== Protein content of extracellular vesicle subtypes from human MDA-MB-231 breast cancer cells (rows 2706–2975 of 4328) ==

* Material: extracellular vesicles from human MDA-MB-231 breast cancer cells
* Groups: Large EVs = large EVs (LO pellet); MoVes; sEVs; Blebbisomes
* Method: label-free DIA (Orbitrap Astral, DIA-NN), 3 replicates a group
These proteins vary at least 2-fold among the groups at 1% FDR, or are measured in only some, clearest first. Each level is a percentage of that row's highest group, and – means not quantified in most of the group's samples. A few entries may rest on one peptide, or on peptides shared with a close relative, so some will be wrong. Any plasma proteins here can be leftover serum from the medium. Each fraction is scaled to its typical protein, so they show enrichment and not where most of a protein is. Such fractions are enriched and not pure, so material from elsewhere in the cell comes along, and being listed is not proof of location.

gene	protein name	Large EVs	MoVes	sEVs	Blebbisomes
PLAUR	Urokinase plasminogen activator surface receptor	100	46	66	38
MRGBP	MRG/MORF4L-binding protein	–	–	100	11
NAA10	N-alpha-acetyltransferase 10	34	37	100	37
LAMTOR4	Ragulator complex protein LAMTOR4	100	27	62	40
DHX8	ATP-dependent RNA helicase DHX8	47	29	100	28
SF3A2	Splicing factor 3A subunit 2	100	21	45	16
RARS1	Arginine--tRNA ligase, cytoplasmic	47	49	100	79
TMEM38B	Trimeric intracellular cation channel type B	63	100	–	43
GALNT10	Polypeptide N-acetylgalactosaminyltransferase 10	71	100	29	32
DDX1	ATP-dependent RNA helicase DDX1	42	42	100	58
CD44	CD44 antigen	78	39	100	53
DNAJB4	DnaJ homolog subfamily B member 4	48	33	100	68
IL6ST	Interleukin-6 receptor subunit beta	41	100	58	91
SEPTIN2	Septin-2	100	51	53	45
CSTF1	Cleavage stimulation factor subunit 1	100	29	74	27
KLC2	Kinesin light chain 2	41	72	100	90
VIM	Vimentin	100	53	41	96
ATRIP	ATR-interacting protein	54	19	100	25
GLA	Alpha-galactosidase A	47	39	100	30
HSD17B7	3-keto-steroid reductase/17-beta-hydroxysteroid dehydrogenase 7	29	73	29	100
RPS23	Small ribosomal subunit protein uS12	35	52	100	60
RPL35	Large ribosomal subunit protein uL29	59	55	39	100
CNOT6L	CCR4-NOT transcription complex subunit 6-like	24	56	100	72
PIK3C3	Phosphatidylinositol 3-kinase catalytic subunit type 3	35	39	100	52
SMC3	Structural maintenance of chromosomes protein 3	38	48	100	89
G3BP2	Ras GTPase-activating protein-binding protein 2	100	26	47	31
NBN	Nibrin	–	17	100	27
DAAM1	Disheveled-associated activator of morphogenesis 1	59	37	100	40
ITPR1	Inositol 1,4,5-trisphosphate-gated calcium channel ITPR1	100	74	28	47
CLCN3	H(+)/Cl(-) exchange transporter 3	57	100	35	43
NUF2	Kinetochore protein Nuf2	33	82	53	100
RB1	Retinoblastoma-associated protein	29	71	67	100
EPS8	Epidermal growth factor receptor kinase substrate 8	32	39	100	30
NAGA	Alpha-N-acetylgalactosaminidase	100	99	23	81
DENR	Density-regulated protein	100	43	37	33
POLR1A	DNA-directed RNA polymerase I subunit RPA1	40	26	100	34
RPL21	Large ribosomal subunit protein eL21	47	28	100	46
SLC15A3	Solute carrier family 15 member 3	24	33	100	31
TNIK	TRAF2 and NCK-interacting protein kinase	55	41	100	15
LDLRAD3	Low-density lipoprotein receptor class A domain-containing protein 3	–	27	100	80
RPL17	Large ribosomal subunit protein uL22	34	36	100	53
PLEC	Plectin	62	47	100	64
ARHGDIA	Rho GDP-dissociation inhibitor 1	100	63	44	64
MAVS	Mitochondrial antiviral-signaling protein	–	–	100	23
FAM91A1	Protein FAM91A1	32	51	100	56
IDUA	Alpha-L-iduronidase	66	37	100	29
FTH1	Ferritin heavy chain	37	72	100	78
HYI	Putative hydroxypyruvate isomerase	40	100	27	50
CUL7	Cullin-7	39	50	100	78
CTPS1	CTP synthase 1	42	46	100	46
ADGRE5	Adhesion G protein-coupled receptor E5	96	100	45	66
KANK2	KN motif and ankyrin repeat domain-containing protein 2	–	100	42	16
CHUK	Inhibitor of nuclear factor kappa-B kinase subunit alpha	23	55	73	100
FIS1	Mitochondrial fission 1 protein	100	73	38	86
GALNT5	Polypeptide N-acetylgalactosaminyltransferase 5	52	100	29	34
PRRC1	Protein PRRC1	100	28	61	59
CSNK1G2	Casein kinase I isoform gamma-2	100	30	43	32
MT-ND2	NADH-ubiquinone oxidoreductase chain 2	25	100	–	70
ANTXR2	Anthrax toxin receptor 2	43	100	48	68
ARHGDIB	Rho GDP-dissociation inhibitor 2	100	58	29	66
LARP1	La-related protein 1	35	56	42	100
UBE2K	Ubiquitin-conjugating enzyme E2 K	100	63	41	99
PPP1R9B	Neurabin-2	100	33	30	33
UBA1	Ubiquitin-like modifier-activating enzyme 1	46	50	100	49
TMEM161A	Transmembrane protein 161A	33	100	31	72
VPS16	Vacuolar protein sorting-associated protein 16 homolog	47	34	100	50
XPO5	Exportin-5	40	60	100	76
NCOA4	Nuclear receptor coactivator 4	34	75	23	100
ARMC10	Armadillo repeat-containing protein 10	94	87	32	100
CC2D1A	Coiled-coil and C2 domain-containing protein 1A	33	44	100	55
SSNA1	Microtubule nucleation factor SSNA1	100	58	26	34
OSTM1	Osteopetrosis-associated transmembrane protein 1	29	99	100	67
FKBP8	Peptidyl-prolyl cis-trans isomerase FKBP8	42	100	37	96
SMDT1	Essential MCU regulator, mitochondrial	22	100	–	56
ITGB2	Integrin beta-2	55	100	32	34
KIFC2	Kinesin-like protein KIFC2	100	68	21	60
RPL13	Large ribosomal subunit protein eL13	70	42	100	51
AHCTF1	Protein ELYS	–	31	100	40
EPB41L1	Band 4.1-like protein 1	60	65	100	30
PREPL	Prolyl endopeptidase-like	86	100	30	48
TOMM34	Mitochondrial import receptor subunit TOM34	37	60	100	85
DIP2A	Disco-interacting protein 2 homolog A	12	34	100	35
EXOG	Nuclease EXOG, mitochondrial	27	100	–	71
TRIM28	Transcription intermediary factor 1-beta	33	40	100	69
RANBP9	Ran-binding protein 9	30	40	100	52
ANKMY2	Ankyrin repeat and MYND domain-containing protein 2	–	100	20	74
FXN	Frataxin, mitochondrial	38	100	–	43
AHSA1	Activator of 90 kDa heat shock protein ATPase homolog 1	45	77	60	100
BCLAF1	Bcl-2-associated transcription factor 1	–	18	100	32
TOM1	Target of Myb1 membrane trafficking protein	33	34	100	47
YIPF6	Protein YIPF6	100	50	68	39
PKN2	Serine/threonine-protein kinase N2	37	100	94	70
SMC6	Structural maintenance of chromosomes protein 6	–	21	100	30
RFTN1	Raftlin	48	98	100	64
MROH1	Maestro heat-like repeat-containing protein family member 1	18	38	100	51
PTPN12	Tyrosine-protein phosphatase non-receptor type 12	29	50	100	44
FLVCR2	Choline/ethanolamine transporter FLVCR2	100	22	39	25
SPC24	Kinetochore protein Spc24	28	66	79	100
GDPD1	Lysophospholipase D GDPD1	99	100	24	34
SMIM20	Small integral membrane protein 20	35	100	–	68
SRCAP	Helicase SRCAP	–	49	100	16
FAM120A	Constitutive coactivator of PPAR-gamma-like protein 1	41	42	100	72
RAB5B	Ras-related protein Rab-5B	53	35	100	43
TOMM7	Mitochondrial import receptor subunit TOM7 homolog	11	100	–	50
CHLSN	Protein cholesin	64	25	100	51
ABR	Active breakpoint cluster region-related protein	34	100	79	77
FTSJ1	tRNA (cytidine(32)/guanosine(34)-2'-O)-methyltransferase	27	35	100	54
INTS3	Integrator complex subunit 3	–	20	100	29
CDK9	Cyclin-dependent kinase 9	19	19	100	32
EEF1A1	Elongation factor 1-alpha 1	42	99	69	100
NHLRC2	NHL repeat-containing protein 2	39	78	71	100
ECHDC2	Enoyl-CoA hydratase domain-containing protein 2, mitochondrial	100	28	–	–
ABRACL	Costars family protein ABRACL	70	90	23	100
SNX12	Sorting nexin-12	50	38	100	71
LPCAT2	Lysophosphatidylcholine acyltransferase 2	70	53	34	100
DCUN1D3	DCN1-like protein 3	35	100	73	64
HDAC1	Histone deacetylase 1	70	25	100	36
HPSE	Heparanase	100	33	25	54
ARHGAP35	Rho GTPase-activating protein 35	32	58	100	52
ACBD5	Acyl-CoA-binding domain-containing protein 5	100	20	–	59
RP2	Protein XRP2	100	61	75	38
LPXN	Leupaxin	–	100	49	32
NDRG1	Protein NDRG1	100	50	77	42
RBM26	RNA-binding protein 26	52	16	100	55
JUP	Junction plakoglobin	100	32	43	21
PNKD	Probable thioesterase PNKD	32	68	100	62
RPL18	Large ribosomal subunit protein eL18	49	40	71	100
CTR9	RNA polymerase-associated protein CTR9 homolog	25	27	100	34
WNT5B	Protein Wnt-5b	48	24	100	43
FEN1	Flap endonuclease 1	33	19	100	31
EEF1E1	Eukaryotic translation elongation factor 1 epsilon-1	40	53	74	100
GPATCH11	G patch domain-containing protein 11	100	–	15	15
CCRL2	C-C chemokine receptor-like 2	91	49	100	43
SLC39A1	Zinc transporter ZIP1	38	43	100	85
RTCA	RNA 3'-terminal phosphate cyclase	21	75	91	100
NUP155	Nuclear pore complex protein Nup155	40	77	53	100
SLC66A1	Lysosomal amino acid transporter 1 homolog	100	34	63	39
AMACR	Alpha-methylacyl-CoA racemase	33	100	–	49
GOSR2	Golgi SNAP receptor complex member 2	99	26	100	38
PSMA1	Proteasome subunit alpha type-1	100	75	41	99
COL13A1	Collagen alpha-1(XIII) chain	39	59	84	100
ARFRP1	ADP-ribosylation factor-related protein 1	30	50	100	72
DYSF	Dysferlin	100	46	74	71
DDX47	Probable ATP-dependent RNA helicase DDX47	36	34	100	68
TMEM181	Transmembrane protein 181	100	79	51	41
ICAM1	Intercellular adhesion molecule 1	100	88	89	40
GNA15	Guanine nucleotide-binding protein subunit alpha-15	39	77	100	83
MCOLN1	Mucolipin-1	24	47	100	58
TMEM222	Transmembrane protein 222	100	58	24	46
ST3GAL4	CMP-N-acetylneuraminate-beta-galactosamide-alpha-2,3-sialyltransferase 4	78	100	40	50
DDA1	DET1- and DDB1-associated protein 1	–	18	100	24
LAT2	Linker for activation of T-cells family member 2	100	13	44	13
RELT	Tumor necrosis factor receptor superfamily member 19L	24	68	100	86
FBL	rRNA 2'-O-methyltransferase fibrillarin	34	34	100	61
AP3B1	AP-3 complex subunit beta-1	48	51	100	83
TXNRD2	Thioredoxin reductase 2, mitochondrial	30	100	–	54
MMS19	MMS19 nucleotide excision repair protein homolog	36	73	97	100
PKN1	Serine/threonine-protein kinase N1	37	100	62	77
DNAJB6	DnaJ homolog subfamily B member 6	38	60	100	100
PCDHGC3	Protocadherin gamma-C3	81	21	100	38
C6orf47	Uncharacterized protein C6orf47	100	83	28	66
SELENOO	Protein adenylyltransferase SelO, mitochondrial	15	100	34	53
BRIX1	Ribosome biogenesis protein BRX1 homolog	34	33	100	81
STIM1	Stromal interaction molecule 1	100	51	35	58
SUSD6	Sushi domain-containing protein 6	–	34	100	78
CD47	Leukocyte surface antigen CD47	80	100	32	43
MICB	MHC class I polypeptide-related sequence B	40	78	54	100
INPP5B	Type II inositol 1,4,5-trisphosphate 5-phosphatase	–	–	100	17
RPS15	Small ribosomal subunit protein uS19	100	22	27	61
CD276	CD276 antigen	100	68	39	51
DCTN3	Dynactin subunit 3	100	70	43	85
RPL39	Large ribosomal subunit protein eL39	100	55	30	81
INTS6	Integrator complex subunit 6	43	15	100	19
SEMA7A	Semaphorin-7A	63	100	36	62
VPS51	Vacuolar protein sorting-associated protein 51 homolog	37	66	100	85
PSMB4	Proteasome subunit beta type-4	100	60	32	74
MILR1	Allergin-1	–	100	49	27
FABP5	Fatty acid-binding protein 5	100	40	16	40
MRPL35	Large ribosomal subunit protein bL35m	–	100	29	84
SRI	Sorcin	74	46	100	42
COPB2	Coatomer subunit beta'	46	42	100	67
SPRY1	Protein sprouty homolog 1	–	18	100	33
TMEM186	Transmembrane protein 186	21	100	–	55
FAT1	Protocadherin Fat 1	44	71	87	100
SMPDL3B	Acid sphingomyelinase-like phosphodiesterase 3b	100	80	40	35
MPV17	Mitochondrial inner membrane protein Mpv17	18	100	–	95
GEMIN5	Gem-associated protein 5	29	54	100	71
ATP6V0A2	V-type proton ATPase 116 kDa subunit a 2	72	100	43	64
TMEM200B	Transmembrane protein 200B	59	25	100	62
IRAK2	Interleukin-1 receptor-associated kinase-like 2	–	–	100	22
MRC2	C-type mannose receptor 2	53	100	33	73
TCERG1	Transcription elongation regulator 1	76	31	100	68
SLC6A8	Sodium- and chloride-dependent creatine transporter 1	100	100	52	17
PSEN1	Presenilin-1	100	55	62	38
SUPT6H	Transcription elongation factor SPT6	100	20	63	27
MICAL2	[F-actin]-monooxygenase MICAL2	39	57	100	95
PRELID3B	PRELI domain containing protein 3B	–	100	28	64
MAP1S	Microtubule-associated protein 1S	41	60	100	68
CDC40	Pre-mRNA-processing factor 17	–	24	100	35
C1orf159	Uncharacterized protein C1orf159	100	–	41	28
MOXD1	DBH-like monooxygenase protein 1	33	37	100	22
WDR11	WD repeat-containing protein 11	26	56	100	69
ENOPH1	Enolase-phosphatase E1	100	79	36	89
SMCHD1	Structural maintenance of chromosomes flexible hinge domain-containing protein 1	47	22	100	29
PARP4	Protein mono-ADP-ribosyltransferase PARP4	42	42	100	46
ANXA7	Annexin A7	48	68	100	50
STX4	Syntaxin-4	97	45	100	41
FARP1	FERM, ARHGEF and pleckstrin domain-containing protein 1	90	91	100	46
GTPBP4	GTP-binding protein 4	49	27	100	64
OGA	Protein O-GlcNAcase	43	76	100	82
CAB39	Calcium-binding protein 39	100	73	49	39
NAA16	N-alpha-acetyltransferase 16, NatA auxiliary subunit	31	63	100	76
ILK	Scaffold protein ILK	41	80	100	62
MAN2A2	Alpha-mannosidase 2x	52	100	33	50
IGFBP4	Insulin-like growth factor-binding protein 4	100	98	24	49
METAP2	Methionine aminopeptidase 2	100	43	36	58
PAPOLA	Poly(A) polymerase alpha	49	34	100	39
TRIO	Triple functional domain protein	47	88	49	100
NUS1	Dehydrodolichyl diphosphate synthase complex subunit NUS1	–	16	100	74
NAA25	N-alpha-acetyltransferase 25, NatB auxiliary subunit	93	94	34	100
FRS2	Fibroblast growth factor receptor substrate 2	–	–	100	27
PPP2R2A	Serine/threonine-protein phosphatase 2A 55 kDa regulatory subunit B alpha isoform	45	45	100	45
SMN1	Survival motor neuron protein	40	36	100	46
SEMA3B	Semaphorin-3B	–	33	100	23
CPVL	Probable serine carboxypeptidase CPVL	–	100	27	72
TNFRSF12A	Tumor necrosis factor receptor superfamily member 12A	36	100	36	80
PAFAH1B2	Platelet-activating factor acetylhydrolase IB subunit alpha2	48	91	33	100
TSEN2	tRNA-splicing endonuclease subunit Sen2	100	38	38	15
CSGALNACT2	Chondroitin sulfate N-acetylgalactosaminyltransferase 2	27	100	25	44
CNPY3	Protein canopy homolog 3	50	100	–	48
MAP2K2	Dual specificity mitogen-activated protein kinase kinase 2	39	62	100	71
SEPTIN10	Septin-10	100	45	70	40
BMPR2	Bone morphogenetic protein receptor type-2	33	38	100	63
PSMD1	26S proteasome non-ATPase regulatory subunit 1	41	62	71	100
ATP5PF	ATP synthase peripheral stalk subunit F6, mitochondrial	35	89	–	100
ACSL5	Long-chain-fatty-acid--CoA ligase 5	52	89	45	100
AMIGO2	Amphoterin-induced protein 2	41	29	100	58
CHPT1	Cholinephosphotransferase 1	100	26	26	35
NECTIN2	Nectin-2	66	100	49	78
PTTG1IP	Pituitary tumor-transforming gene 1 protein-interacting protein	41	23	100	71
EIF3E	Eukaryotic translation initiation factor 3 subunit E	74	45	100	65
SDHC	Succinate dehydrogenase cytochrome b560 subunit, mitochondrial	30	100	–	77
PSMA5	Proteasome subunit alpha type-5	100	61	44	84
ERO1B	ERO1-like protein beta	–	100	20	43
RTN1	Reticulon-1	100	28	20	20
EPS8L2	Epidermal growth factor receptor kinase substrate 8-like protein 2	45	62	100	54
CHMP1A	Charged multivesicular body protein 1a	56	48	100	45
LPCAT4	Lysophospholipid acyltransferase LPCAT4	–	82	22	100
DDB1	DNA damage-binding protein 1	100	61	45	69
DHX33	ATP-dependent RNA helicase DHX33	–	–	100	21
PCBP1	Poly(rC)-binding protein 1	45	67	100	86
VOPP1	WW domain binding protein VOPP1	–	–	100	27
STK38L	Serine/threonine-protein kinase 38-like	–	27	100	20
PLEKHF2	Pleckstrin homology domain-containing family F member 2	21	45	100	49
DMAP1	DNA methyltransferase 1-associated protein 1	–	–	100	24
MRI1	Methylthioribose-1-phosphate isomerase	49	55	100	20
TRMT1	tRNA (guanine(26)-N(2))-dimethyltransferase	33	53	100	37
TRIM38	E3 ubiquitin-protein ligase TRIM38	28	51	100	76
NCAM2	Neural cell adhesion molecule 2	100	63	53	31
EIF3L	Eukaryotic translation initiation factor 3 subunit L	73	45	100	62
ZNRD2	Protein ZNRD2	–	39	100	35
B3GNT2	N-acetyllactosaminide beta-1,3-N-acetylglucosaminyltransferase 2	93	100	30	31
BCL2L1	Bcl-2-like protein 1	63	46	33	100
MALT1	Mucosa-associated lymphoid tissue lymphoma translocation protein 1	35	94	100	66
ARPC1B	Actin-related protein 2/3 complex subunit 1B	100	80	44	78
B4GAT1	Beta-1,4-glucuronyltransferase 1	71	100	38	41
PTPRA	Receptor-type tyrosine-protein phosphatase alpha	46	50	100	42
SRC	Proto-oncogene tyrosine-protein kinase Src	46	66	100	30
DECR2	Peroxisomal 2,4-dienoyl-CoA reductase [(3E)-enoyl-CoA-producing]	–	100	–	36
TTLL12	Tubulin--tyrosine ligase-like protein 12	36	41	100	49